Cerebral cortex metabolites in a rat post-stroke depression model treated with the PSD-95–nNOS uncoupler ZL006 (positive-mode LC-MS)

Rats underwent 60 minutes of middle cerebral artery occlusion, a model of focal ischaemic stroke, followed by three weeks of chronic unpredictable mild stress with social isolation to induce post-stroke depression. They then received intraperitoneal ZL006 at 10 or 20 mg/kg, or vehicle. Sham-operated rats were group-housed, received vehicle, and underwent neither the occlusion nor the stress. ZL006 blocks the binding of neuronal nitric oxide synthase to the scaffold protein PSD-95, which dampens NMDA receptor-driven nitric oxide production without blocking the receptor itself.

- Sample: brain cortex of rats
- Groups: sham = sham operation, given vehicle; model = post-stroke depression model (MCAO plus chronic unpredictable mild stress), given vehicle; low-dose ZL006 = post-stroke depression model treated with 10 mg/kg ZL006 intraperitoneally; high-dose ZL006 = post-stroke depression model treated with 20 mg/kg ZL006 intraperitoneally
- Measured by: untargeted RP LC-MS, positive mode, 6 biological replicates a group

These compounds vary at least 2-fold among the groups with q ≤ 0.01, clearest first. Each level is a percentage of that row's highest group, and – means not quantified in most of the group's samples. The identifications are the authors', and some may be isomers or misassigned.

| name | sham | model | low-dose ZL006 | high-dose ZL006 |
| --- | --- | --- | --- | --- |
| 5'-Methylthioadenosine | 18 | 33 | 15 | 100 |
| Ac-Asp-Glu | 21 | 28 | 30 | 100 |
| Adenosine | 100 | 76 | 26 | 11 |
| Indole-3-acrylic acid | 76 | 10 | 100 | 31 |
| N-Acetylneuraminic acid | 30 | 54 | 37 | 100 |
| Guanine | 82 | 100 | 28 | 20 |
| Spermidine | 35 | 32 | 100 | 44 |
| Uridine | 46 | 26 | 31 | 100 |
| Tripalmitin | 61 | 100 | 34 | 78 |
| Biotin | 53 | 24 | 36 | 100 |
| 3alpha,7alpha-Dihydroxy-5beta-cholestan-26-oic acid | 36 | 55 | 42 | 100 |
| Threonine | 100 | 92 | 100 | 40 |
| Betaine aldehyde | 100 | 91 | 94 | 40 |
| Phosphocreatine | 23 | 31 | 100 | 51 |
| 7alpha-Hydroxycholest-4-en-3-one | 34 | 100 | 23 | 74 |
| Hypoxanthine | 68 | 100 | 96 | 27 |
| Pantothenic acid | 39 | 83 | 63 | 100 |
| Chenodeoxycholic acid | 69 | 37 | 70 | 100 |
| Glutathione disulfide | 37 | 53 | 41 | 100 |
| 4-Hydroxymandelic acid | 71 | 43 | 47 | 100 |

Adenosine falls steadily from sham through the model to the low- and high-dose groups, while 5'-methylthioadenosine, N-acetylaspartylglutamate, N-acetylneuraminic acid, uridine and glutathione disulfide all peak in the high-dose group. Threonine and betaine aldehyde are lowest at the high dose. Adenosine, hypoxanthine and guanine in brain tissue are sensitive to how quickly the tissue is frozen after death, so differences in these purines should be read with caution.